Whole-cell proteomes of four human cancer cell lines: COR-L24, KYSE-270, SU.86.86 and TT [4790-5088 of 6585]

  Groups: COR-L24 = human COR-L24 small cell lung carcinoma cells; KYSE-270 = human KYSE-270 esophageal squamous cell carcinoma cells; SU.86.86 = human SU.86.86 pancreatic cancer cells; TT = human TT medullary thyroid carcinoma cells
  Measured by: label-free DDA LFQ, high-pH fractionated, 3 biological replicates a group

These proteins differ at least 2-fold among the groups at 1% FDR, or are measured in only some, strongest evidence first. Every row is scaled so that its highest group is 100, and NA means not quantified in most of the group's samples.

symbol	name	COR-L24	KYSE-270	SU.86.86	TT
CD47	Leukocyte surface antigen CD47	41	100	75	48
AP4S1	AP-4 complex subunit sigma-1	100	56	26	41
GCDH	Glutaryl-CoA dehydrogenase, mitochondrial	44	100	35	56
LAMP2	Lysosome-associated membrane glycoprotein 2	100	46	32	43
NMT2	Glycylpeptide N-tetradecanoyltransferase 2	100	26	39	NA
NPTN	Neuroplastin	34	86	100	89
TPRN	Taperin	32	23	100	23
ARGLU1	Arginine and glutamate-rich protein 1	28	100	80	52
ACTR8	Actin-related protein 8	34	69	100	47
ATP2C1	Calcium-transporting ATPase type 2C member 1	100	68	51	46
WDFY1	WD repeat and FYVE domain-containing protein 1	61	43	100	40
GNPDA1	Glucosamine-6-phosphate deaminase 1	100	65	41	76
SEC14L2	SEC14-like protein 2	58	21	13	100
PEX16	Peroxisomal membrane protein PEX16	35	53	70	100
TCF12	Transcription factor 12	100	64	52	33
TP53RK	EKC/KEOPS complex subunit TP53RK	100	68	40	91
DCUN1D1	DCN1-like protein 1	100	51	43	69
STEEP1	STING ER exit protein	64	100	25	45
PIP4K2B	Phosphatidylinositol 5-phosphate 4-kinase type-2 beta	100	34	57	81
OS9	Protein OS-9	79	73	39	100
CERS5	Ceramide synthase 5	25	100	44	58
SPG7	Mitochondrial inner membrane m-AAA protease component paraplegin	33	100	73	87
DIAPH3	Protein diaphanous homolog 3	67	100	78	24
POLD4	DNA polymerase delta subunit 4	77	100	59	19
ORC4	Origin recognition complex subunit 4	83	100	88	44
RALB	Ras-related protein Ral-B	38	37	100	42
BIN1	Myc box-dependent-interacting protein 1	100	31	53	40
CDS2	Phosphatidate cytidylyltransferase 2	67	26	38	100
INCENP	Inner centromere protein	42	89	100	48
CMTM7	CKLF-like MARVEL transmembrane domain-containing protein 7	16	100	67	38
NOVA2	RNA-binding protein Nova-2	25	100	21	93
HLA-F	HLA class I histocompatibility antigen, alpha chain F	NA	36	100	NA
PREB	Guanine nucleotide-exchange factor SEC12	85	39	77	100
SLC25A30	Kidney mitochondrial carrier protein 1	26	100	97	72
ABCF3	ATP-binding cassette sub-family F member 3	61	100	40	59
SDC2	Syndecan-2	100	25	66	71
ACAA2	3-ketoacyl-CoA thiolase, mitochondrial	44	91	62	100
PRRC1	Protein PRRC1	100	38	59	76
DCUN1D5	DCN1-like protein 5	100	36	66	49
RPS27L	Ribosomal protein eS27-like	100	35	42	73
FAM131A	Protein FAM131A	100	NA	NA	17
CSTF3	Cleavage stimulation factor subunit 3	46	80	100	66
RPL24	Large ribosomal subunit protein eL24	41	63	100	40
CYB561	Transmembrane ascorbate-dependent reductase CYB561	63	67	31	100
B3GNT9	UDP-GlcNAc:betaGal beta-1,3-N-acetylglucosaminyltransferase 9	100	18	NA	41
RPAP1	RNA polymerase II-associated protein 1	56	30	58	100
WASHC2A	WASH complex subunit 2A	100	48	20	65
STK33	Serine/threonine-protein kinase 33	100	NA	NA	18
NUBP1	Cytosolic Fe-S cluster assembly factor NUBP1	33	34	36	100
ITGA5	Integrin alpha-5	31	100	43	NA
KIAA0930	Uncharacterized protein KIAA0930	100	25	21	23
EXOC5	Exocyst complex component 5	75	51	42	100
SPPL2A	Signal peptide peptidase-like 2A	78	29	100	58
SFN	14-3-3 protein sigma	45	100	31	52
MRPL21	Large ribosomal subunit protein bL21m	36	93	78	100
EMD	Emerin	36	100	48	59
PUM1	Pumilio homolog 1	44	81	100	62
NRDC	Nardilysin	100	86	52	43
RAB15	Ras-related protein Rab-15	100	26	NA	32
TRADD	Tumor necrosis factor receptor type 1-associated DEATH domain protein	100	25	51	45
FAHD2B	Oxaloacetate tautomerase FAHD2B, mitochondrial	46	17	100	NA
GNPTG	N-acetylglucosamine-1-phosphotransferase subunit gamma	20	42	58	100
NDUFV1	NADH dehydrogenase [ubiquinone] flavoprotein 1, mitochondrial	42	100	87	82
CAMKK2	Calcium/calmodulin-dependent protein kinase kinase 2	100	NA	12	NA
RAB39A	Ras-related protein Rab-39A	100	NA	15	23
CD2BP2	CD2 antigen cytoplasmic tail-binding protein 2	39	100	76	55
RPL21	Large ribosomal subunit protein eL21	46	68	100	67
UVRAG	UV radiation resistance-associated gene protein	73	46	27	100
MAP2K3	Dual specificity mitogen-activated protein kinase kinase 3	55	32	100	52
TOMM20	Mitochondrial import receptor subunit TOM20 homolog	39	57	100	95
VPS35	Vacuolar protein sorting-associated protein 35	74	58	43	100
MORC2	ATPase MORC2	43	94	100	64
HAUS2	HAUS augmin-like complex subunit 2	100	54	27	NA
NDUFA9	NADH dehydrogenase [ubiquinone] 1 alpha subcomplex subunit 9, mitochondrial	38	100	59	83
WDR53	WD repeat-containing protein 53	100	23	NA	NA
SLC27A2	Long-chain fatty acid transport protein 2	62	33	78	100
SURF4	Surfeit locus protein 4	43	36	100	34
L2HGDH	L-2-hydroxyglutarate dehydrogenase, mitochondrial	41	100	57	41
HLTF	Helicase-like transcription factor	44	92	100	67
FBXW8	F-box/WD repeat-containing protein 8	29	48	18	100
CCDC77	Coiled-coil domain-containing protein 77	100	40	20	NA
SLC29A1	Equilibrative nucleoside transporter 1	97	100	51	34
PDZD11	PDZ domain-containing protein 11	42	40	100	31
PIAS4	E3 SUMO-protein ligase PIAS4	100	40	40	24
FBXL4	F-box/LRR-repeat protein 4	100	41	14	14
TAF1C	TATA box-binding protein-associated factor RNA polymerase I subunit C	19	100	65	NA
ZNF598	E3 ubiquitin-protein ligase ZNF598	44	75	100	48
PTS	6-pyruvoyl tetrahydrobiopterin synthase	100	NA	NA	29
FARSB	Phenylalanine--tRNA ligase beta subunit	100	46	71	79
GTF2A2	Transcription initiation factor IIA subunit 2	90	31	45	100
IRF2BP1	Interferon regulatory factor 2-binding protein 1	98	57	43	100
SRPRA	Signal recognition particle receptor subunit alpha	46	48	100	44
CRELD1	Protein disulfide isomerase CRELD1	84	29	60	100
VRK3	Serine/threonine-protein kinase VRK3	100	86	65	36
RIPK2	Receptor-interacting serine/threonine-protein kinase 2	NA	20	100	NA
PAG1	Phosphoprotein associated with glycosphingolipid-enriched microdomains 1	18	46	100	47
RFXAP	Regulatory factor X-associated protein	50	100	38	21
VPS16	Vacuolar protein sorting-associated protein 16 homolog	100	49	41	99
ARSD	Arylsulfatase D	NA	100	84	23
PLEKHH3	Pleckstrin homology domain-containing family H member 3	100	NA	24	23
PPP3CC	Serine/threonine-protein phosphatase 2B catalytic subunit gamma isoform	100	70	22	45
MED31	Mediator of RNA polymerase II transcription subunit 31	30	100	35	36
ATF6B	Cyclic AMP-dependent transcription factor ATF-6 beta	38	100	33	60
ETFB	Electron transfer flavoprotein subunit beta	43	78	45	100
EIF3D	Eukaryotic translation initiation factor 3 subunit D	66	50	100	47
ZG16B	Pancreatic adenocarcinoma up-regulated factor	NA	NA	25	100
TXNDC16	Thioredoxin domain-containing protein 16	100	29	NA	55
H2AZ2/H2AZ1	Histone H2A.V	38	100	60	91
ENPP5	Ectonucleotide pyrophosphatase/phosphodiesterase family member 5	100	NA	NA	30
GOLPH3L	Golgi phosphoprotein 3-like	84	27	35	100
PDCD2L	Programmed cell death protein 2-like	100	30	80	65
MFSD1	Lysosomal dipeptide transporter MFSD1	80	34	49	100
TXN	Thioredoxin	77	100	76	37
NCR3LG1	Natural cytotoxicity triggering receptor 3 ligand 1	100	40	NA	30
IRF2BPL	Probable E3 ubiquitin-protein ligase IRF2BPL	40	65	65	100
UGGT2	UDP-glucose:glycoprotein glucosyltransferase 2	24	48	100	45
ABLIM1	Actin-binding LIM protein 1	41	62	72	100
LRRC57	Leucine-rich repeat-containing protein 57	100	40	71	85
PELO	Protein pelota homolog	41	37	41	100
SLC25A40	Mitochondrial glutathione transporter SLC25A40	43	27	100	40
VSTM4	V-set and transmembrane domain-containing protein 4	28	100	93	32
TRIM59	Tripartite motif-containing protein 59	100	23	84	NA
SLC4A7	Sodium bicarbonate cotransporter 3	100	56	47	NA
HSCB	Iron-sulfur cluster co-chaperone protein HscB	32	44	100	27
API5	Apoptosis inhibitor 5	100	94	92	48
GAN	Gigaxonin	35	100	64	19
YJU2	Splicing factor YJU2	97	100	76	35
PTGES3	Prostaglandin E synthase 3	100	35	53	79
SBNO1	Protein strawberry notch homolog 1	100	58	56	35
KIAA1217	Sickle tail protein homolog	NA	40	100	85
PTGS1	Prostaglandin G/H synthase 1	26	100	39	34
TACO1	Translational activator of cytochrome c oxidase 1	40	100	67	64
TMEM67	Meckelin	80	100	26	NA
XPO5	Exportin-5	85	54	100	48
NUP50	Nuclear pore complex protein Nup50	46	66	100	40
ZFYVE27	Protrudin	29	NA	NA	100
LZTR1	Leucine-zipper-like transcriptional regulator 1	15	100	29	21
RNASEH2A	Ribonuclease H2 subunit A	100	44	89	68
KDM4B	Lysine-specific demethylase 4B	84	100	NA	34
MED14	Mediator of RNA polymerase II transcription subunit 14	51	100	76	43
POLR3H	DNA-directed RNA polymerase III subunit RPC8	23	65	100	75
LDHA	L-lactate dehydrogenase A chain	100	79	45	68
EIF4EBP1	Eukaryotic translation initiation factor 4E-binding protein 1	100	NA	NA	26
SNUPN	Snurportin-1	NA	27	NA	100
ACBD3	Golgi resident protein GCP60	44	54	72	100
TMOD2	Tropomodulin-2	53	45	NA	100
PCNT	Pericentrin	100	45	24	52
ZGPAT	Zinc finger CCCH-type with G patch domain-containing protein	54	89	100	39
GOSR2	Golgi SNAP receptor complex member 2	44	30	100	69
RP2	Protein XRP2	55	100	62	32
EIF2AK3	Eukaryotic translation initiation factor 2-alpha kinase 3	52	37	100	45
ECSIT	Evolutionarily conserved signaling intermediate in Toll pathway, mitochondrial	46	100	35	99
CCT2	T-complex protein 1 subunit beta	100	79	45	48
RPS20	Small ribosomal subunit protein uS10	37	51	100	36
NDST1	Bifunctional heparan sulfate N-deacetylase/N-sulfotransferase 1	100	NA	26	26
ANKLE2	Ankyrin repeat and LEM domain-containing protein 2	85	45	100	90
EPB41	Protein 4.1	58	100	41	83
NUFIP2	FMR1-interacting protein NUFIP2	45	61	100	46
TAF10	Transcription initiation factor TFIID subunit 10	42	98	100	39
NIF3L1	NIF3-like protein 1	100	38	46	56
SNRPA	U1 small nuclear ribonucleoprotein A	48	100	99	57
KHNYN	Protein KHNYN	100	NA	26	27
BRD1	Bromodomain-containing protein 1	93	37	75	100
STK38L	Serine/threonine-protein kinase 38-like	100	44	32	57
PLOD3	Multifunctional procollagen lysine hydroxylase and glycosyltransferase LH3	49	59	100	92
DMXL1	DmX-like protein 1	NA	19	NA	100
TOR1A	Torsin-1A	33	48	100	58
ROGDI	Protein rogdi homolog	100	30	NA	66
CKS1B	Cyclin-dependent kinases regulatory subunit 1	100	38	81	91
MRPL46	Large ribosomal subunit protein mL46	37	63	100	73
PIGW	Glucosaminyl-phosphatidylinositol-acyltransferase PIGW	38	100	NA	43
EIF2AK2	Interferon-induced, double-stranded RNA-activated protein kinase	85	45	100	62
BET1L	BET1-like protein	65	41	100	32
HPF1	Histone PARylation factor 1	100	30	61	46
RRP8	Ribosomal RNA-processing protein 8	41	74	100	77
RPUSD2	Pseudouridylate synthase RPUSD2	35	100	91	36
WDR89	WD repeat-containing protein 89	29	100	46	19
SH3RF1	E3 ubiquitin-protein ligase SH3RF1	100	NA	31	20
FAM118B	Protein FAM118B	90	NA	100	31
TMEM131	Transmembrane protein 131	35	83	100	50
GPAM	Glycerol-3-phosphate acyltransferase 1, mitochondrial	24	100	33	34
RAB24	Ras-related protein Rab-24	38	40	41	100
RPS11	Small ribosomal subunit protein uS17	43	66	100	51
HSD17B10	3-hydroxyacyl-CoA dehydrogenase type-2	42	89	42	100
FAM98A	Protein FAM98A	43	57	100	32
TOP3B	DNA topoisomerase 3-beta-1	47	100	31	38
ELMO2	Engulfment and cell motility protein 2	75	30	100	67
SEC11A	Signal peptidase complex catalytic subunit SEC11A	37	52	100	72
EXOSC9	Exosome complex component RRP45	58	100	88	41
UBL7	Ubiquitin-like protein 7	59	100	33	22
CDKN1C	Cyclin-dependent kinase inhibitor 1C	100	NA	16	NA
SLC26A2	Sulfate transporter	100	27	57	47
CENPQ	Centromere protein Q	84	100	92	15
SRC	Proto-oncogene tyrosine-protein kinase Src	88	66	100	40
PTPN3	Tyrosine-protein phosphatase non-receptor type 3	23	100	92	24
NDUFV2	NADH dehydrogenase [ubiquinone] flavoprotein 2, mitochondrial	33	67	100	69
SIRT7	NAD-dependent protein deacetylase sirtuin-7	19	100	52	NA
ORC5	Origin recognition complex subunit 5	100	91	64	30
GATD3	Glutamine amidotransferase-like class 1 domain-containing protein 3, mitochondrial	44	100	82	82
RAP2A	Ras-related protein Rap-2a	30	19	43	100
SURF1	Surfeit locus protein 1	22	29	44	100
E2F4	Transcription factor E2F4	80	99	100	37
AASDHPPT	L-aminoadipate-semialdehyde dehydrogenase-phosphopantetheinyl transferase	74	35	66	100
TMEM30A	Cell cycle control protein 50A	100	38	57	80
DAB2IP	Disabled homolog 2-interacting protein	22	100	25	NA
NDUFS4	NADH dehydrogenase [ubiquinone] iron-sulfur protein 4, mitochondrial	25	100	38	51
PLEKHG4	Puratrophin-1	78	100	24	NA
DFFA	DNA fragmentation factor subunit alpha	46	100	71	48
RCOR3	REST corepressor 3	36	50	38	100
ST8SIA3	Alpha-N-acetylneuraminate alpha-2,8-sialyltransferase ST8SIA3	100	NA	NA	40
VAPB	Vesicle-associated membrane protein-associated protein B/C	58	78	100	46
NXT1	NTF2-related export protein 1	62	40	100	23
HSD17B4	Peroxisomal multifunctional enzyme type 2	52	49	100	91
ZNG1B	Zinc-regulated GTPase metalloprotein activator 1B	100	26	NA	64
BAZ2A	Bromodomain adjacent to zinc finger domain protein 2A	38	78	100	65
NCK1	SH2/SH3 adapter protein NCK1	100	76	39	54
FGF2	Fibroblast growth factor 2	NA	29	100	NA
C1GALT1	Glycoprotein-N-acetylgalactosamine 3-beta-galactosyltransferase 1	32	NA	49	100
LIMCH1	LIM and calponin homology domains-containing protein 1	62	48	43	100
ZFP62	Zinc finger protein 62 homolog	23	100	NA	55
TP53I11	Tumor protein p53-inducible protein 11	69	45	41	100
HAUS4	HAUS augmin-like complex subunit 4	100	17	45	17
BEND7	BEN domain-containing protein 7	100	29	22	34
RAB11FIP1	Rab11 family-interacting protein 1	82	100	94	40
EFCAB7	EF-hand calcium-binding domain-containing protein 7	100	NA	NA	25
DNM2	Dynamin-2	100	58	55	50
PHLDB3	Pleckstrin homology-like domain family B member 3	100	19	NA	NA
SIRT5	NAD-dependent protein deacylase sirtuin-5, mitochondrial	71	100	38	35
MVB12A	Multivesicular body subunit 12A	100	50	19	69
NPRL3	GATOR1 complex protein NPRL3	69	100	23	18
LIMK2	LIM domain kinase 2	100	39	31	30
PIP4K2A	Phosphatidylinositol 5-phosphate 4-kinase type-2 alpha	100	47	95	41
NUP98	Nuclear pore complex protein Nup98-Nup96	55	77	100	46
PTCD1	Pentatricopeptide repeat-containing protein 1, mitochondrial	36	61	100	76
AKT1S1	Proline-rich AKT1 substrate 1	81	45	33	100
ENTPD7	Ectonucleoside triphosphate diphosphohydrolase 7	100	17	28	NA
RHOB	Rho-related GTP-binding protein RhoB	83	100	39	54
SRPK2	SRSF protein kinase 2	87	42	58	100
RIPK4	Receptor-interacting serine/threonine-protein kinase 4	NA	100	21	NA
VPS33A	Vacuolar protein sorting-associated protein 33A	59	49	41	100
GLT8D1	Glycosyltransferase 8 domain-containing protein 1	100	48	NA	55
ZBED4	Zinc finger BED domain-containing protein 4	100	42	56	24
AGK	Acylglycerol kinase, mitochondrial	60	73	100	47
POF1B	Protein POF1B	NA	34	100	36
NOMO2/NOMO3	BOS complex subunit NOMO2	42	89	100	67
DPP10	Inactive dipeptidyl peptidase 10	100	NA	NA	36
CHCHD10	Coiled-coil-helix-coiled-coil-helix domain-containing protein 10, mitochondrial	NA	64	100	22
GRPEL2	GrpE protein homolog 2, mitochondrial	100	34	76	35
SNRPB2	U2 small nuclear ribonucleoprotein B''	41	100	75	64
MT-ND5	NADH-ubiquinone oxidoreductase chain 5	35	100	59	76
NDUFS6	NADH dehydrogenase [ubiquinone] iron-sulfur protein 6, mitochondrial	40	81	57	100
BOD1L1	Biorientation of chromosomes in cell division protein 1-like 1	44	80	100	70
KMT2D	Histone-lysine N-methyltransferase 2D	68	NA	29	100
NT5DC1	5'-nucleotidase domain-containing protein 1	53	36	100	48
TXNDC9	Thioredoxin domain-containing protein 9	100	39	47	60
XPO1	Exportin-1	100	50	48	70
SKA1	SKA complex subunit 1	100	32	30	24
PYCARD	Apoptosis-associated speck-like protein containing a CARD	67	100	42	48
GYS1	Glycogen [starch] synthase, muscle	96	53	41	100
SERF2	Small EDRK-rich factor 2	18	26	48	100
TRIM26	Tripartite motif-containing protein 26	100	57	32	48
LAGE3	EKC/KEOPS complex subunit LAGE3	32	27	38	100
GLDC	Glycine dehydrogenase (decarboxylating), mitochondrial	32	100	NA	NA
TSC22D4	TSC22 domain family protein 4	90	31	38	100
GTF2F2	General transcription factor IIF subunit 2	44	79	100	56
SF1	Splicing factor 1	64	100	98	41
COG8	Conserved oligomeric Golgi complex subunit 8	39	63	72	100
RPS27A	Ubiquitin-ribosomal protein eS31 fusion protein	53	67	100	39
ADCK1	AarF domain-containing protein kinase 1	NA	100	32	58
SUCLG1	Succinate--CoA ligase [ADP/GDP-forming] subunit alpha, mitochondrial	38	67	99	100
RPP25	Ribonuclease P protein subunit p25	34	100	77	44
RAB7A	Ras-related protein Rab-7a	61	100	54	47
PPP1R13B	Apoptosis-stimulating of p53 protein 1	100	79	16	25
INTS12	Integrator complex subunit 12	40	100	75	72
YIPF6	Protein YIPF6	52	32	47	100
ABHD14A	Protein ABHD14A	100	27	53	100
NCBP3	Nuclear cap-binding protein subunit 3	52	100	84	46
TAF9	Transcription initiation factor TFIID subunit 9	91	100	81	30
SFT2D3	Vesicle transport protein SFT2C	97	27	35	100
SLC38A1	Sodium-coupled neutral amino acid symporter 1	84	50	100	41
MRPL35	Large ribosomal subunit protein bL35m	31	78	100	100
SEC63	Translocation protein SEC63 homolog	50	54	100	49
SEMA4B	Semaphorin-4B	35	100	72	54
NME2	Nucleoside diphosphate kinase B	100	36	62	73
CDIPT	CDP-diacylglycerol--inositol 3-phosphatidyltransferase	52	51	26	100
RPL28	Large ribosomal subunit protein eL28	41	100	84	40
ETHE1	Persulfide dioxygenase ETHE1, mitochondrial	32	100	46	NA
ME3	NADP-dependent malic enzyme, mitochondrial	55	35	100	NA
GNA13	Guanine nucleotide-binding protein subunit alpha-13	71	41	51	100
WDR55	WD repeat-containing protein 55	37	100	68	40
STAT3	Signal transducer and activator of transcription 3	92	100	47	60
RBM3	RNA-binding protein 3	100	90	43	76
ZNF687	Zinc finger protein 687	54	39	66	100
AGO2	Protein argonaute-2	100	41	77	92
DENND1B	DENN domain-containing protein 1B	100	NA	NA	20
DOLPP1	Dolichyldiphosphatase 1	NA	100	34	NA
PLEK2	Pleckstrin-2	33	99	100	NA
RPL23A	Large ribosomal subunit protein uL23	41	83	100	51
OGFOD3	2-oxoglutarate and iron-dependent oxygenase domain-containing protein 3	37	38	100	85